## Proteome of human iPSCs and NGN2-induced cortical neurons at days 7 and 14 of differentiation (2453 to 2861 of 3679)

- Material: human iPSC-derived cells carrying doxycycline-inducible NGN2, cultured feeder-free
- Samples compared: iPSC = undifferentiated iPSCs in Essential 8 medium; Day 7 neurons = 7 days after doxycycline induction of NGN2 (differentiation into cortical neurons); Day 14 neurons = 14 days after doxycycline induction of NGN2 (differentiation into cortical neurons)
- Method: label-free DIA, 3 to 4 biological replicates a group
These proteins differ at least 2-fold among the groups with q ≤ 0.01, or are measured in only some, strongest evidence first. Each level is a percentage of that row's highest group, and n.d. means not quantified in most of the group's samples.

gene	description	iPSC	Day 7 neurons	Day 14 neurons
RASSF2	Ras association domain-containing protein 2	42	83	100
SCN3B	Sodium channel regulatory subunit beta-3	n.d.	33	100
USP25	Ubiquitin carboxyl-terminal hydrolase 25	100	43	40
SH3BP5L	SH3 domain-binding protein 5-like	30	100	79
EXOSC1	Exosome complex component CSL4	100	49	47
DOCK5	Dedicator of cytokinesis protein 5	38	76	100
GXYLT1	Glucoside xylosyltransferase 1	100	37	37
FLVCR1	Choline/ethanolamine transporter FLVCR1	100	45	48
SDE2	Splicing regulator SDE2	100	43	35
SLC25A10	Mitochondrial dicarboxylate carrier	43	100	88
NEK3	Serine/threonine-protein kinase Nek3	100	39	43
ERICH1	Glutamate-rich protein 1	100	n.d.	31
SQLE	Squalene monooxygenase	100	58	42
NOPCHAP1	NOP protein chaperone 1	100	41	35
NUDT5	ADP-sugar pyrophosphatase	100	71	41
EFNB2	Ephrin-B2	27	71	100
PABPC1	Polyadenylate-binding protein 1	100	53	47
CHERP	Calcium homeostasis endoplasmic reticulum protein	100	53	49
PTER	N-acetyltaurine hydrolase	82	100	37
ST8SIA3	Alpha-N-acetylneuraminate alpha-2,8-sialyltransferase ST8SIA3	40	68	100
PWP2	Periodic tryptophan protein 2 homolog	100	45	43
CPT2	Carnitine O-palmitoyltransferase 2, mitochondrial	46	98	100
MTMR1	Phosphatidylinositol-3-phosphate phosphatase MTMR1	41	89	100
PTPN6	Tyrosine-protein phosphatase non-receptor type 6	100	20	69
ATP5PO	ATP synthase peripheral stalk subunit OSCP, mitochondrial	49	98	100
NSMAF	Protein FAN	100	n.d.	35
BORCS6	BLOC-1-related complex subunit 6	38	100	59
MMAB	Corrinoid adenosyltransferase MMAB	46	83	100
MAPT	Microtubule-associated protein tau	n.d.	32	100
CPNE1	Copine-1	47	100	98
RIPK1	Receptor-interacting serine/threonine-protein kinase 1	100	49	39
SRRM2	Serine/arginine repetitive matrix protein 2	100	52	46
NIBAN2	Protein Niban 2	100	75	44
POU2F1	POU domain, class 2, transcription factor 1	100	59	44
PGAP4	GPI-N-acetylgalactosamine transferase PGAP4	40	78	100
SLC22A23	Solute carrier family 22 member 23	29	49	100
FAM120A	Constitutive coactivator of PPAR-gamma-like protein 1	100	46	50
EED	Polycomb protein EED	100	44	47
NCOA6	Nuclear receptor coactivator 6	32	100	97
COMT	Catechol O-methyltransferase	100	36	47
BORCS5	BLOC-1-related complex subunit 5	37	100	85
PPM1F	Protein phosphatase 1F	38	100	90
INF2	Inverted formin-2	100	43	47
MPI	Mannose-6-phosphate isomerase	44	100	93
GMPS	GMP synthase [glutamine-hydrolyzing]	100	54	46
CDK5RAP1	Mitochondrial tRNA methylthiotransferase CDK5RAP1	100	42	45
UTP6	U3 small nucleolar RNA-associated protein 6 homolog	100	43	44
ATXN2L	Ataxin-2-like protein	100	65	45
GLI2	Zinc finger protein GLI2	100	n.d.	25
EIF3CL/EIF3C	Eukaryotic translation initiation factor 3 subunit C-like protein	100	62	49
RPL6	Large ribosomal subunit protein eL6	100	52	48
SEMA4C	Semaphorin-4C	43	96	100
IVNS1ABP	Influenza virus NS1A-binding protein	100	45	40
ACAA2	3-ketoacyl-CoA thiolase, mitochondrial	49	100	86
SGSM2	Small G protein signaling modulator 2	n.d.	35	100
ATP6V1C1	V-type proton ATPase subunit C 1	44	93	100
SNRNP40	U5 small nuclear ribonucleoprotein 40 kDa protein	100	53	48
PRUNE1	Exopolyphosphatase PRUNE1	43	78	100
PSME3IP1	PSME3-interacting protein	100	48	39
WAC	WW domain-containing adapter protein with coiled-coil	100	65	43
ORMDL1	ORM1-like protein 1	100	47	42
ANKRD40	Ankyrin repeat domain-containing protein 40	100	33	41
NFKBIL1	NF-kappa-B inhibitor-like protein 1	41	96	100
PTPN1	Tyrosine-protein phosphatase non-receptor type 1	46	94	100
MYO1D	Unconventional myosin-Id	100	45	45
FLYWCH2	FLYWCH family member 2	42	100	66
FHIP1B	FHF complex subunit HOOK-interacting protein 1B	36	100	91
KEAP1	Kelch-like ECH-associated protein 1	100	42	47
ADSS2	Adenylosuccinate synthetase isozyme 2	100	46	45
SETMAR	Histone-lysine N-methyltransferase SETMAR	42	94	100
ASF1A	Histone chaperone ASF1A	100	45	40
RBM6	RNA-binding protein 6	100	53	44
SYAP1	Synapse-associated protein 1	100	49	39
COA7	Cytochrome c oxidase assembly factor 7	100	38	49
TMEM11	Transmembrane protein 11, mitochondrial	44	87	100
ZNF608	Zinc finger protein 608	34	100	79
RSL1D1	Ribosomal L1 domain-containing protein 1	100	46	48
SNRPA	U1 small nuclear ribonucleoprotein A	100	54	44
VCAN	Versican core protein	100	43	77
CDKAL1	Threonylcarbamoyladenosine tRNA methylthiotransferase	100	41	42
PPM1G	Protein phosphatase 1G	100	68	46
RABGGTA	Geranylgeranyl transferase type-2 subunit alpha	42	100	86
ARK2N	Protein ARK2N	100	44	33
EXOC5	Exocyst complex component 5	50	100	99
SATB2	DNA-binding protein SATB2	100	30	25
SRPX	Sushi repeat-containing protein SRPX	n.d.	35	100
SUPT6H	Transcription elongation factor SPT6	100	50	47
ACTBL2	Beta-actin-like protein 2	40	97	100
NOL10	Nucleolar protein 10	100	45	46
PWWP2A	PWWP domain-containing protein 2A	100	44	36
CRISPLD1	Cysteine-rich secretory protein LCCL domain-containing 1	30	60	100
ARFIP1	Arfaptin-1	100	47	44
IPO5	Importin-5	100	46	47
HAUS4	HAUS augmin-like complex subunit 4	100	38	55
CDC5L	Cell division cycle 5-like protein	100	56	47
WDR46	WD repeat-containing protein 46	100	47	48
RTTN	Rotatin	100	36	60
PFAS	Phosphoribosylformylglycinamidine synthase	100	58	47
ARID2	AT-rich interactive domain-containing protein 2	100	47	48
MRI1	Methylthioribose-1-phosphate isomerase	100	40	31
RPIA	Ribose-5-phosphate isomerase	100	43	68
COMMD9	COMM domain-containing protein 9	46	100	100
YY1	Transcriptional repressor protein YY1	100	47	48
VPS33B	Vacuolar protein sorting-associated protein 33B	49	98	100
ZNF511	Zinc finger protein 511	100	n.d.	33
DYNLRB1	Dynein light chain roadblock-type 1	32	100	69
NAGA	Alpha-N-acetylgalactosaminidase	42	87	100
SMAP	Small acidic protein	100	92	38
RGL2	Ral guanine nucleotide dissociation stimulator-like 2	40	94	100
ANXA4	Annexin A4	100	45	36
NELL2	Protein kinase C-binding protein NELL2	40	100	76
NUDT2	Bis(5'-nucleosyl)-tetraphosphatase [asymmetrical]	47	100	88
GSTZ1	Maleylacetoacetate isomerase	47	100	100
LGALSL	Galectin-related protein	34	55	100
EIF1B	Eukaryotic translation initiation factor 1b	100	71	45
RAB21	Ras-related protein Rab-21	50	91	100
CCDC6	Coiled-coil domain-containing protein 6	100	54	45
SREBF1	Sterol regulatory element-binding protein 1	100	n.d.	21
SKIC3	Superkiller complex protein 3	48	100	95
CCDC88A	Girdin	45	100	80
CAMSAP1	Calmodulin-regulated spectrin-associated protein 1	42	100	87
GALM	Galactose mutarotase	100	55	39
EIF3D	Eukaryotic translation initiation factor 3 subunit D	100	58	46
AAK1	AP2-associated protein kinase 1	43	98	100
MCF2L	Guanine nucleotide exchange factor DBS	44	85	100
ECHS1	Enoyl-CoA hydratase, mitochondrial	43	80	100
AP3B1	AP-3 complex subunit beta-1	100	55	49
HSD17B4	Peroxisomal multifunctional enzyme type 2	100	47	51
IMP4	U3 small nucleolar ribonucleoprotein protein IMP4	100	43	46
PIN1	Peptidyl-prolyl cis-trans isomerase NIMA-interacting 1	41	100	97
GNAI3	Guanine nucleotide-binding protein G(i) subunit alpha-3	46	84	100
GGPS1	Geranylgeranyl pyrophosphate synthase	42	100	88
CD81	CD81 antigen	44	88	100
HNRNPH2	Heterogeneous nuclear ribonucleoprotein H2	46	92	100
COL5A2	Collagen alpha-2(V) chain	100	n.d.	32
SNX17	Sorting nexin-17	45	100	97
PCP4	Calmodulin regulator protein PCP4	n.d.	36	100
FBXL4	F-box/LRR-repeat protein 4	32	77	100
ADD2	Beta-adducin	43	97	100
ZMYM2	Zinc finger MYM-type protein 2	100	57	47
TOM1	Target of Myb1 membrane trafficking protein	49	100	78
RPS8	Small ribosomal subunit protein eS8	100	48	49
ELOA	Elongin-A	100	59	44
CNGA3	Cyclic nucleotide-gated channel alpha-3	31	75	100
ARHGEF10	Rho guanine nucleotide exchange factor 10	100	33	32
ZDHHC17	Palmitoyltransferase ZDHHC17	41	74	100
COQ10A	Coenzyme Q-binding protein COQ10 homolog A, mitochondrial	32	100	80
FUBP3	Far upstream element-binding protein 3	100	48	46
MSI2	RNA-binding protein Musashi homolog 2	44	88	100
VPS35L	VPS35 endosomal protein-sorting factor-like	45	87	100
ALYREF	THO complex subunit 4	100	54	45
MTMR9	Myotubularin-related protein 9	44	100	73
VPS39	Vam6/Vps39-like protein	46	96	100
NAT10	RNA cytidine acetyltransferase	100	46	50
NUCKS1	Nuclear ubiquitous casein and cyclin-dependent kinase substrate 1	100	59	40
WASHC4	WASH complex subunit 4	45	93	100
BAZ2B	Bromodomain adjacent to zinc finger domain protein 2B	39	100	82
RPF1	Ribosome production factor 1	100	39	44
LARP1	La-related protein 1	100	56	49
CHD1	Chromodomain-helicase-DNA-binding protein 1	100	44	49
VAV3	Guanine nucleotide exchange factor VAV3	42	80	100
CDS1	Phosphatidate cytidylyltransferase 1	100	37	59
ATP5F1C	ATP synthase F(1) complex subunit gamma, mitochondrial	46	96	100
RTL8A	Retrotransposon Gag-like protein 8A	43	98	100
TSEN2	tRNA-splicing endonuclease subunit Sen2	100	35	38
SLC27A4	Long-chain fatty acid transport protein 4	49	92	100
RPL22	Large ribosomal subunit protein eL22	100	45	54
AATF	Protein AATF	100	47	47
DEPDC1B	DEP domain-containing protein 1B	32	n.d.	100
CASD1	N-acetylneuraminate (7)9-O-acetyltransferase	35	100	89
CHPF	Chondroitin sulfate synthase 2	100	40	43
PEA15	Astrocytic phosphoprotein PEA-15	43	77	100
PPIL2	RING-type E3 ubiquitin-protein ligase PPIL2	100	47	41
CHCHD5	Coiled-coil-helix-coiled-coil-helix domain-containing protein 5	100	41	39
LGI2	Leucine-rich repeat LGI family member 2	n.d.	42	100
EIF2B3	Translation initiation factor eIF2B subunit gamma	47	100	92
NAT8L	N-acetylaspartate synthetase	100	n.d.	34
EIF6	Eukaryotic translation initiation factor 6	100	65	44
RAP2C	Ras-related protein Rap-2c	44	68	100
RPE	Ribulose-phosphate 3-epimerase	100	54	41
KGD4	Alpha-ketoglutarate dehydrogenase component 4	42	100	78
ATP5F1D	ATP synthase F(1) complex subunit delta, mitochondrial	42	100	73
GART	Trifunctional purine biosynthetic protein adenosine-3	100	49	52
COQ8A	Atypical kinase COQ8A, mitochondrial	44	100	87
PPP6R3	Serine/threonine-protein phosphatase 6 regulatory subunit 3	100	64	49
PNMA2	Paraneoplastic antigen Ma2	73	38	100
MTARC2	Mitochondrial amidoxime reducing component 2	100	40	48
RPL38	Large ribosomal subunit protein eL38	100	46	43
ABCB10	ATP-binding cassette sub-family B member 10, mitochondrial	43	87	100
FIG4	Polyphosphoinositide phosphatase	36	75	100
THUMPD3	tRNA (guanine(6)-N(2))-methyltransferase THUMP3	100	46	53
FDX1	Adrenodoxin, mitochondrial	100	38	35
NCOA2	Nuclear receptor coactivator 2	42	100	76
TCEAL4	Transcription elongation factor A protein-like 4	100	44	43
UBR1	E3 ubiquitin-protein ligase UBR1	45	100	94
RSRC2	Arginine/serine-rich coiled-coil protein 2	100	54	46
VPS26C	Vacuolar protein sorting-associated protein 26C	43	87	100
RMI1	RecQ-mediated genome instability protein 1	100	n.d.	26
TMEM214	Transmembrane protein 214	100	55	49
GPKOW	G-patch domain and KOW motifs-containing protein	100	49	41
ALG9	Alpha-1,2-mannosyltransferase ALG9	37	81	100
PJA1	E3 ubiquitin-protein ligase Praja-1	100	n.d.	33
C6orf89	Bombesin receptor-activated protein C6orf89	38	78	100
WDR41	WD repeat-containing protein 41	47	89	100
DDX52	Probable ATP-dependent RNA helicase DDX52	100	48	50
CHMP4A	Charged multivesicular body protein 4a	100	40	42
ATP5MG	ATP synthase F(0) complex subunit g, mitochondrial	49	92	100
TUBA1C	Tubulin alpha-1C chain	100	59	45
THAP11	THAP domain-containing protein 11	100	48	50
NUP43	Nucleoporin Nup43	100	54	43
UBE3C	Ubiquitin-protein ligase E3C	49	100	99
USP39	Ubiquitin carboxyl-terminal hydrolase 39	100	49	42
LRRC4B	Leucine-rich repeat-containing protein 4B	n.d.	41	100
TSC22D4	TSC22 domain family protein 4	32	100	67
FKBP4	Peptidyl-prolyl cis-trans isomerase FKBP4	100	51	48
THOC1	THO complex subunit 1	100	53	46
MAP2K2	Dual specificity mitogen-activated protein kinase kinase 2	46	93	100
NDUFC2	NADH dehydrogenase [ubiquinone] 1 subunit C2	42	84	100
PFN1	Profilin-1	100	77	45
RGPD8	RANBP2-like and GRIP domain-containing protein 8	100	53	49
ADSL	Adenylosuccinate lyase	100	51	43
CCDC59	Thyroid transcription factor 1-associated protein 26	100	42	52
TMEM263	Transmembrane protein 263	51	27	100
WDR89	WD repeat-containing protein 89	100	37	37
IARS2	Isoleucine--tRNA ligase, mitochondrial	47	92	100
MICU2	Calcium uptake protein 2, mitochondrial	100	42	43
STX2	Syntaxin-2	42	88	100
ITGAV	Integrin alpha-V	100	43	55
C2CD5	C2 domain-containing protein 5	47	85	100
COMMD8	COMM domain-containing protein 8	42	100	91
H6PD	GDH/6PGL endoplasmic bifunctional protein	39	60	100
PLGRKT	Plasminogen receptor (KT)	44	88	100
PUS7L	Pseudouridylate synthase PUS7L	100	n.d.	39
UGGT2	UDP-glucose:glycoprotein glucosyltransferase 2	100	31	48
UBAP2L	Ubiquitin-associated protein 2-like	100	59	42
CSNK1E	Casein kinase I isoform epsilon	45	92	100
SCD5	Stearoyl-CoA desaturase 5	n.d.	48	100
CACTIN	Splicing factor Cactin	100	43	34
TTC13	Tetratricopeptide repeat protein 13	38	89	100
NOTCH3	Neurogenic locus notch homolog protein 3	100	n.d.	33
ZMYM4	Zinc finger MYM-type protein 4	100	46	53
SF3B1	Splicing factor 3B subunit 1	100	53	48
ABHD17C	Alpha/beta hydrolase domain-containing protein 17C	38	56	100
SF1	Splicing factor 1	100	59	45
SAMD8	Sphingomyelin synthase-related protein 1	31	84	100
RXRA	Retinoic acid receptor RXR-alpha	100	40	40
ORMDL3	ORM1-like protein 3	100	n.d.	30
HMBS	Porphobilinogen deaminase	100	80	46
SLC52A2	Solute carrier family 52, riboflavin transporter, member 2	32	100	83
NFYA	Nuclear transcription factor Y subunit alpha	100	46	44
CPSF1	Cleavage and polyadenylation specificity factor subunit 1	100	56	48
KANK1	KN motif and ankyrin repeat domain-containing protein 1	100	32	n.d.
PPFIBP1	Liprin-beta-1	100	65	46
EIF4E2	Eukaryotic translation initiation factor 4E type 2	100	44	41
DEF8	Differentially expressed in FDCP 8 homolog	37	76	100
OXR1	Oxidation resistance protein 1	39	100	62
ABL2	Tyrosine-protein kinase ABL2	40	95	100
ATP5F1A	ATP synthase F(1) complex subunit alpha, mitochondrial	50	92	100
SNX24	Sorting nexin-24	44	100	94
DHX8	ATP-dependent RNA helicase DHX8	100	56	47
ATE1	Arginyl-tRNA--protein transferase 1	43	100	96
RPS5	Small ribosomal subunit protein uS7	100	50	45
MRPL52	Large ribosomal subunit protein mL52	100	59	39
TPP1	Tripeptidyl-peptidase 1	40	100	73
EFHD1	EF-hand domain-containing protein D1	100	21	39
LPIN1	Phosphatidate phosphatase LPIN1	33	87	100
MARCHF5	E3 ubiquitin-protein ligase MARCHF5	43	83	100
ECI2	Enoyl-CoA delta isomerase 2	100	47	49
PRRC2A	Protein PRRC2A	100	70	45
UBE2G1	Ubiquitin-conjugating enzyme E2 G1	100	45	37
ACIN1	Apoptotic chromatin condensation inducer in the nucleus	100	56	45
ARHGEF40	Rho guanine nucleotide exchange factor 40	100	50	49
GAMT	Guanidinoacetate N-methyltransferase	37	100	95
PFKL	ATP-dependent 6-phosphofructokinase, liver type	48	69	100
CYFIP1	Cytoplasmic FMR1-interacting protein 1	100	64	50
DAPK3	Death-associated protein kinase 3	100	35	37
CSK	Tyrosine-protein kinase CSK	48	86	100
PUM1	Pumilio homolog 1	100	56	47
SF3A3	Splicing factor 3A subunit 3	100	58	46
SNRNP70	U1 small nuclear ribonucleoprotein 70 kDa	100	54	48
PRMT1	Protein arginine N-methyltransferase 1	100	61	44
CLP1	Polyribonucleotide 5'-hydroxyl-kinase Clp1	100	50	51
TBL1XR1	F-box-like/WD repeat-containing protein TBL1XR1	100	61	45
FOXP4	Forkhead box protein P4	100	30	54
MYL6	Myosin light polypeptide 6	100	70	48
TFRC	Transferrin receptor protein 1	100	46	52
ATP5F1B	ATP synthase F(1) complex subunit beta, mitochondrial	49	94	100
MINK1	Misshapen-like kinase 1	48	100	91
MOCS2	Molybdopterin synthase catalytic subunit	34	100	92
NDUFS8	NADH dehydrogenase [ubiquinone] iron-sulfur protein 8, mitochondrial	48	94	100
RPS6KB1	Ribosomal protein S6 kinase beta-1	43	100	96
NEK1	Serine/threonine-protein kinase Nek1	43	95	100
ADCY2	Adenylate cyclase type 2	100	38	66
RPS20	Small ribosomal subunit protein uS10	100	53	46
ARB2A	Cotranscriptional regulator ARB2A	43	100	85
EIPR1	EARP and GARP complex-interacting protein 1	44	100	91
TUSC3	Dolichyl-diphosphooligosaccharide--protein glycosyltransferase subunit TUSC3	44	100	100
POLDIP3	Polymerase delta-interacting protein 3	100	50	47
TRIM65	E3 ubiquitin-protein ligase TRIM65	100	53	46
RBFOX2	RNA binding protein fox-1 homolog 2	42	100	93
BSG	Basigin	100	49	47
IGF2BP2	Insulin-like growth factor 2 mRNA-binding protein 2	49	95	100
PPP1R1C	Protein phosphatase 1 regulatory subunit 1C	n.d.	33	100
NDUFA5	NADH dehydrogenase [ubiquinone] 1 alpha subcomplex subunit 5	48	88	100
SUGP2	SURP and G-patch domain-containing protein 2	49	100	92
EIF2AK2	Interferon-induced, double-stranded RNA-activated protein kinase	100	49	49
CHST11	Carbohydrate sulfotransferase 11	29	66	100
GPN1	GPN-loop GTPase 1	100	53	40
USP42	Ubiquitin carboxyl-terminal hydrolase 42	100	37	44
LUC7L	Putative RNA-binding protein Luc7-like 1	100	63	48
TPBG	Trophoblast glycoprotein	100	42	76
RLIG1	RNA ligase 1	100	26	44
ANKZF1	tRNA endonuclease ANKZF1	100	52	39
CDH8	Cadherin-8	n.d.	42	100
NRAS	GTPase NRas	42	82	100
ROBO3	Roundabout homolog 3	n.d.	100	44
ADPRH	ADP-ribosylhydrolase ARH1	100	31	n.d.
CUTC	Copper homeostasis protein cutC homolog	100	71	34
PPIE	Peptidyl-prolyl cis-trans isomerase E	100	51	46
NDUFV3	NADH dehydrogenase [ubiquinone] flavoprotein 3, mitochondrial	46	100	93
AK2	Adenylate kinase 2, mitochondrial	100	70	44
PIBF1	Progesterone-induced-blocking factor 1	100	n.d.	28
USP12	Ubiquitin carboxyl-terminal hydrolase 12	30	78	100
RPL4	Large ribosomal subunit protein uL4	100	52	49
VIPAS39	Spermatogenesis-defective protein 39 homolog	41	82	100
AP2A2	AP-2 complex subunit alpha-2	44	90	100
NDUFV1	NADH dehydrogenase [ubiquinone] flavoprotein 1, mitochondrial	49	90	100
PARP2	Poly [ADP-ribose] polymerase 2	100	42	53
RPS3	Small ribosomal subunit protein uS3	100	50	49
RPS18	Small ribosomal subunit protein uS13	100	53	46
DUSP3	Dual specificity protein phosphatase 3	36	99	100
NDUFS2	NADH dehydrogenase [ubiquinone] iron-sulfur protein 2, mitochondrial	50	98	100
TAF1C	TATA box-binding protein-associated factor RNA polymerase I subunit C	100	32	47
RCL1	RNA 3'-terminal phosphate cyclase-like protein	100	48	55
NF2	Merlin	43	100	100
KIAA1549	UPF0606 protein KIAA1549	44	42	100
TRIR	Telomerase RNA component interacting RNase	100	53	40
THY1	Thy-1 membrane glycoprotein	100	42	72
TERF2	Telomeric repeat-binding factor 2	49	100	91
GIGYF2	GRB10-interacting GYF protein 2	100	50	45
CBS	Cystathionine beta-synthase	100	50	44
METTL3	N(6)-adenosine-methyltransferase catalytic subunit METTL3	100	71	48
ARHGAP12	Rho GTPase-activating protein 12	100	47	52
PISD	Phosphatidylserine decarboxylase proenzyme, mitochondrial	100	41	49
CEP97	Centrosomal protein of 97 kDa	41	100	100
MOB1B	MOB kinase activator 1B	100	49	48
CCDC91	Coiled-coil domain-containing protein 91	44	100	85
NR3C1	Glucocorticoid receptor	100	n.d.	28
S100A13	Protein S100-A13	100	97	41
WASHC5	WASH complex subunit 5	49	100	99
PCDHA12	Protocadherin alpha-12	n.d.	42	100
KANSL1	KAT8 regulatory NSL complex subunit 1	100	38	39
HMGN1	Non-histone chromosomal protein HMG-14	100	38	n.d.
H1-1	Histone H1.1	100	52	43
CDK12	Cyclin-dependent kinase 12	100	47	41
EAF1	ELL-associated factor 1	100	42	46
ANKMY2	Ankyrin repeat and MYND domain-containing protein 2	46	97	100
RSU1	Ras suppressor protein 1	100	43	39
PLCG1	1-phosphatidylinositol 4,5-bisphosphate phosphodiesterase gamma-1	47	100	78
SERPINB8	Serpin B8	44	75	100
ATP5ME	ATP synthase F(0) complex subunit e, mitochondrial	45	89	100
OTULIN	Ubiquitin thioesterase otulin	47	88	100
PKM	Pyruvate kinase PKM	45	100	69
RPS2	Small ribosomal subunit protein uS5	100	50	52
LIMA1	LIM domain and actin-binding protein 1	100	93	43
RPL27A	Large ribosomal subunit protein uL15	100	49	42
PTPN12	Tyrosine-protein phosphatase non-receptor type 12	100	48	48
MTFR1L	Mitochondrial fission regulator 1-like	45	100	99
PALD1	Paladin	100	54	49
RPS6KA1	Ribosomal protein S6 kinase alpha-1	100	45	53
RBBP9	Serine hydrolase RBBP9	41	100	84
GOLPH3L	Golgi phosphoprotein 3-like	100	34	32
IPO8	Importin-8	100	48	52
URI1	Unconventional prefoldin RPB5 interactor 1	100	56	48
ATP5MF	ATP synthase F(0) complex subunit f, mitochondrial	45	80	100
USE1	Vesicle transport protein USE1	49	97	100
AKT1S1	Proline-rich AKT1 substrate 1	100	29	n.d.
AKR1A1	Aldo-keto reductase family 1 member A1	47	100	88
PAPOLG	Poly(A) polymerase gamma	100	41	43
CEP192	Centrosomal protein of 192 kDa	100	n.d.	38
CAMK2D	Calcium/calmodulin-dependent protein kinase type II subunit delta	43	90	100
POLR1C	DNA-directed RNA polymerases I and III subunit RPAC1	100	48	51
TTC38	Tetratricopeptide repeat protein 38	100	36	76
AEBP1	Adipocyte enhancer-binding protein 1	72	42	100
ITGA3	Integrin alpha-3	45	49	100
SZT2	KICSTOR complex protein SZT2	34	87	100
MPG	DNA-3-methyladenine glycosylase	100	58	49
BLTP1	Bridge-like lipid transfer protein family member 1	42	84	100
SYNRG	Synergin gamma	43	100	84
RSF1	Remodeling and spacing factor 1	100	60	49
DPF1	Zinc finger protein neuro-d4	36	80	100
MMUT	Methylmalonyl-CoA mutase, mitochondrial	42	93	100
FUS	RNA-binding protein FUS	100	53	39
COL26A1	Collagen alpha-1(XXVI) chain	80	47	100
KLHL4	Kelch-like protein 4	30	100	61
BUB3	Mitotic checkpoint protein BUB3	100	58	50
VDAC1	Non-selective voltage-gated ion channel VDAC1	49	86	100
TAF1B	TATA box-binding protein-associated factor RNA polymerase I subunit B	100	36	32
FYTTD1	UAP56-interacting factor	45	100	88
ZFHX2	Zinc finger homeobox protein 2	100	46	32
LRIG1	Leucine-rich repeats and immunoglobulin-like domains protein 1	100	42	74
MYSM1	Deubiquitinase MYSM1	100	54	30
HS1BP3	HCLS1-binding protein 3	44	100	82
RO60	RNA-binding protein RO60	49	100	87
SNX12	Sorting nexin-12	47	100	97
VDAC2	Non-selective voltage-gated ion channel VDAC2	48	92	100
HEBP1	Heme-binding protein 1	100	48	46
RFX1	MHC class II regulatory factor RFX1	100	44	53
RPAP3	RNA polymerase II-associated protein 3	100	55	45